== Negative-mode metabolite levels in brain, heart and liver of female NSG mice over six hours after a Fasnall injection ==

Female immunodeficient NSG mice were given a single 10 mg/kg intraperitoneal dose of Fasnall, and brain, heart and liver were collected from 15 minutes to 6 hours later, alongside organs from untreated controls. Fasnall was first described as an inhibitor of fatty acid synthase, but this study identifies it as an inhibitor of mitochondrial respiratory Complex I. Blocking Complex I makes NADH build up and can deplete TCA-cycle intermediates. Each time point came from three separate mice, and polar metabolites were measured by targeted LC-MS in negative ion mode.

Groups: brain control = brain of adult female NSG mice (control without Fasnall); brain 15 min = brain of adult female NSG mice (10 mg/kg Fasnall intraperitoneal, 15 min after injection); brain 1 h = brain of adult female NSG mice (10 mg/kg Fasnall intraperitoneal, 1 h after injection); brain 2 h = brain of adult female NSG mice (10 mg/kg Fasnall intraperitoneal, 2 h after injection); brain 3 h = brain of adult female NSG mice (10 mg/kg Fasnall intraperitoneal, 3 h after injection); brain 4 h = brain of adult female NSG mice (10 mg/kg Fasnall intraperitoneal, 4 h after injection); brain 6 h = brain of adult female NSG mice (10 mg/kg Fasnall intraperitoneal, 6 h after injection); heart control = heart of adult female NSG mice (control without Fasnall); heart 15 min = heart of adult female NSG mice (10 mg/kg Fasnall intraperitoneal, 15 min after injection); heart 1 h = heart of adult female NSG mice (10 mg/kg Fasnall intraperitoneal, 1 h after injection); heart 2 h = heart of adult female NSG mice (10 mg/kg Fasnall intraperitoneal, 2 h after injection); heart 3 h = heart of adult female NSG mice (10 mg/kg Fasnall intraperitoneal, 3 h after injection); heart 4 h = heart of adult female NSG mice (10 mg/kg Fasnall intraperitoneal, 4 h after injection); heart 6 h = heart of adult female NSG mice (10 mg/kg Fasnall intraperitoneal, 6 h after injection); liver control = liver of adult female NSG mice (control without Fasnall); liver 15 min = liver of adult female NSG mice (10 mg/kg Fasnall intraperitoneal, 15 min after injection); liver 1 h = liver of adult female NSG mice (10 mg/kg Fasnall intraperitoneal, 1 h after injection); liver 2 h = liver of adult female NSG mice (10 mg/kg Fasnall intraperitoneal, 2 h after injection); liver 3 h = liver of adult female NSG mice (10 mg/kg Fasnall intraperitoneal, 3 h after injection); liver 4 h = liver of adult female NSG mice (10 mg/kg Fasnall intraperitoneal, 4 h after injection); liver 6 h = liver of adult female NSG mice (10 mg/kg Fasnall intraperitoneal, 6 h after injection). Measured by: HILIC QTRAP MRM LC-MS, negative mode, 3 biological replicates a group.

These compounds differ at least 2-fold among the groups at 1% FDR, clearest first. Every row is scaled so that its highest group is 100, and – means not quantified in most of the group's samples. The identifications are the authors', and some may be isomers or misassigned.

compound,brain control,brain 15 min,brain 1 h,brain 2 h,brain 3 h,brain 4 h,brain 6 h,heart control,heart 15 min,heart 1 h,heart 2 h,heart 3 h,heart 4 h,heart 6 h,liver control,liver 15 min,liver 1 h,liver 2 h,liver 3 h,liver 4 h,liver 6 h
Xanthosine,3,3,2,2,2,2,2,8,8,5,5,6,4,5,100,80,56,64,69,66,61
N-Acetylaspartic acid,99,100,95,96,95,95,92,<1,<1,<1,<1,<1,<1,<1,2,<1,3,1,2,<1,2
Glycerol 1-phosphate,100,92,92,86,73,85,88,4,4,4,6,7,8,7,35,25,27,17,59,61,58
myo-Inositol,100,96,91,94,87,95,95,5,5,5,5,5,5,4,5,6,5,5,4,5,5
Glucose 1-phosphate,3,6,5,5,5,6,9,16,13,10,10,10,8,9,100,82,55,76,85,68,51
Citrulline,5,6,5,6,6,6,6,77,100,100,93,90,94,76,11,12,11,14,18,16,20
Propionyl-CoA,1,2,<1,2,2,2,2,3,9,4,5,18,12,9,46,81,99,95,100,79,49
N-Acetylleucine,8,10,7,10,8,7,6,15,20,12,16,11,10,10,81,57,58,70,86,100,82
Phosphoethanolamine,100,91,91,95,96,86,86,9,10,10,10,10,9,7,11,13,13,14,13,17,18
Sorbitol,12,12,11,10,10,10,9,10,13,8,7,7,7,5,100,69,29,36,31,28,28
Aspartic acid,100,93,90,95,91,94,87,53,42,47,64,50,38,46,11,10,8,7,7,7,9
UDP-N-acetylglucosamine,28,29,30,32,33,31,32,9,10,11,11,16,15,11,87,69,82,89,86,100,86
Xanthine,18,15,13,13,14,12,10,34,33,23,22,21,18,18,100,94,64,66,59,61,61
N-Formylleucine,2,2,2,2,3,2,3,6,4,3,3,2,2,4,100,26,51,42,38,30,31
Glycerol 3-phosphate,7,12,6,7,7,7,7,47,48,47,60,66,67,54,88,38,73,73,76,86,100
Cystine,4,1,2,1,1,2,1,92,50,59,100,72,47,91,35,21,6,8,11,12,7
UDP-glucose,47,49,48,52,49,49,51,9,8,8,8,11,13,12,9,5,47,50,59,79,100
Uridine,38,42,39,39,40,38,36,11,13,11,12,16,13,15,100,72,59,60,59,60,52
Malonyl-CoA,1,3,2,1,1,2,<1,11,79,16,31,100,42,61,4,4,13,<1,7,8,5
Formylmethionine,21,25,22,19,22,23,18,63,30,28,27,25,25,22,100,6,11,6,8,11,10
Glutamic acid,99,98,99,99,100,96,94,39,27,26,29,32,29,23,21,26,17,17,15,15,15
Malonic acid,34,32,36,37,36,40,38,100,72,56,73,83,97,80,11,10,9,7,10,10,9
3-Hydroxybutyric acid,21,21,17,20,17,14,14,71,71,56,82,71,67,69,46,100,54,63,59,56,50
Phosphoenolpyruvic acid,25,22,24,27,8,12,14,3,9,2,7,6,3,6,83,78,55,71,100,59,41
Methylmalonic acid,22,29,24,19,19,18,16,71,61,47,39,50,36,27,100,99,90,71,67,65,72
CDP,63,71,72,83,63,100,88,16,10,7,9,13,15,21,21,30,31,22,18,26,18
Palmitic acid,100,76,83,73,86,80,69,27,31,17,20,21,15,12,51,47,51,45,44,54,45
UDP,60,50,72,95,58,100,96,24,11,14,12,16,12,36,54,49,67,71,76,95,71
Formyl-CoA,23,47,46,42,39,31,18,76,100,81,82,80,81,70,5,20,13,21,19,19,15
Itaconic acid,83,100,80,96,64,65,71,13,26,26,24,23,20,19,25,19,23,15,13,22,22
Deoxyuridine,92,85,99,100,80,81,90,51,50,62,48,38,45,56,36,19,25,18,12,11,23
GMP,89,87,94,96,96,100,96,26,20,22,29,29,30,18,63,48,66,67,63,75,69
Succinic acid,20,42,26,22,15,18,18,26,7,37,39,3,7,20,100,83,30,51,30,45,56
NADP+,11,22,16,18,13,18,12,57,88,38,38,100,58,56,41,43,81,59,80,71,80
3-Hydroxyisobutyric acid,30,55,35,41,19,16,24,51,100,62,73,33,27,32,45,91,50,58,30,26,27
NADH,71,100,86,76,28,32,63,8,5,6,6,7,9,5,16,12,22,29,21,22,16
Gluconolactone,15,14,16,12,11,16,12,11,6,4,8,8,4,3,44,35,23,60,54,48,100
N-Acetylglycine,21,27,22,24,19,21,21,49,70,28,21,29,34,22,100,92,68,62,62,70,49
"Fructose 1,6-bisphosphate",5,4,4,5,3,2,15,8,8,10,9,8,4,12,49,61,17,90,52,49,100
Coenzyme A,16,12,16,17,16,20,14,5,28,14,8,18,5,4,56,69,93,79,79,100,45
GSSG,41,42,37,48,41,47,43,24,31,20,22,27,15,23,94,94,78,100,97,77,75
FAD,24,22,24,25,23,25,24,62,94,56,53,100,76,59,51,73,74,83,75,79,57
Hippuric acid,13,20,14,18,12,17,19,83,100,56,50,87,96,93,27,78,55,48,54,44,33
Dihydroxyacetone phosphate,21,26,16,20,13,13,41,13,10,13,21,14,14,16,59,52,39,77,77,66,100
Phenylalanine,39,35,33,31,38,31,31,49,45,39,43,38,39,31,100,86,94,81,71,81,62
Valeric acid,22,26,25,28,22,24,26,27,18,18,14,14,13,20,100,51,31,36,18,20,26
O-Phosphoserine,51,62,77,89,92,100,56,26,38,24,27,21,30,28,17,24,16,16,11,16,15
Orotic acid,57,100,69,61,45,45,42,48,39,45,24,18,18,13,90,66,90,43,26,66,27
Succinyl-CoA,7,12,4,6,8,9,7,45,100,22,27,97,58,56,19,24,34,33,30,38,12
FAICAR,77,96,67,79,66,83,100,44,43,62,43,52,51,61,22,39,33,24,20,18,19
Pyroglutamic acid,83,71,69,66,77,84,56,57,50,30,30,36,31,28,100,71,58,60,49,54,49
O-Acetylserine,90,100,92,86,85,83,87,59,50,49,37,38,34,32,86,57,50,44,46,58,57
NAD+,21,48,32,37,32,35,28,94,87,96,87,100,86,71,19,21,28,28,42,31,27
Palmitoleic acid,50,43,42,49,100,61,44,33,27,23,24,25,19,16,44,49,63,34,55,60,55
UTP,36,24,57,49,44,35,53,13,16,10,10,16,9,20,67,64,60,65,91,100,42
Fructose,78,88,79,69,77,77,73,64,64,30,36,38,25,23,100,70,57,68,69,56,61
Phosphocreatine,63,100,72,65,80,71,71,14,19,74,4,17,31,91,11,9,11,11,9,9,9
Lauroyl-CoA,4,8,15,10,12,7,6,25,50,51,34,78,100,66,16,34,34,17,21,30,17
Homocysteic acid,12,22,24,22,14,24,27,35,31,32,41,28,15,29,46,80,80,100,64,54,49
Palmitoyl-CoA,57,100,45,65,22,52,68,7,11,10,12,6,14,10,12,28,20,32,25,30,11
Mevalonate pyrophosphate,51,39,45,47,49,48,47,90,100,79,73,77,79,82,31,36,43,31,45,34,31
HMG-CoA,6,16,17,25,15,25,16,12,35,12,11,32,23,23,39,56,83,100,48,65,45
Fumaric acid,40,23,29,38,38,40,30,56,97,68,56,83,73,44,63,100,64,69,63,67,52
Malic acid,43,27,33,40,45,40,34,58,93,70,47,85,69,42,68,100,66,73,68,67,55
Stearic acid,77,68,68,76,100,75,75,51,47,38,45,40,42,35,76,76,72,84,59,70,76
Taurine,60,59,56,58,56,57,55,96,94,93,91,96,100,86,54,63,64,68,53,49,61
Acetic acid,73,46,60,55,58,54,43,56,47,37,34,41,36,39,100,74,40,36,34,27,33
dGDP,86,78,83,100,72,97,99,34,42,27,33,58,41,57,39,48,55,67,64,76,46
Citric acid,43,33,37,44,53,41,37,62,79,61,52,100,84,66,28,40,60,42,48,59,40
Palmitoleoyl-CoA,17,16,25,9,27,10,22,18,24,22,26,45,20,100,14,47,65,37,56,70,51
Citric acid or Isocitric acid,29,33,33,39,39,50,31,48,76,56,54,100,87,55,30,37,52,33,40,59,41
IMP,66,75,70,72,72,79,68,56,61,81,86,90,100,61,49,35,47,50,47,57,55
AMP,70,78,74,72,73,78,70,58,61,83,86,93,100,62,53,38,50,53,49,59,56
cis-Aconitic acid,39,26,34,44,64,54,37,65,91,53,43,100,89,42,37,41,45,37,47,66,57
2-Hydroxyisocaproic acid,86,67,54,64,52,58,57,100,58,45,58,48,48,45,87,72,75,75,45,70,67
Myristic acid,66,65,71,76,100,77,65,86,72,69,67,69,47,40,48,62,63,52,52,58,57

Most of the variation is between organs rather than time points. N-acetylaspartate, myo-inositol, phosphoethanolamine, glutamate and aspartate are highest in brain, while sugar alcohols and sugar phosphates such as sorbitol and glucose 1-phosphate are highest in liver. Malonyl-CoA is low in untreated heart and higher in every Fasnall-treated heart group, but it swings widely between time points; all organs also contain some blood.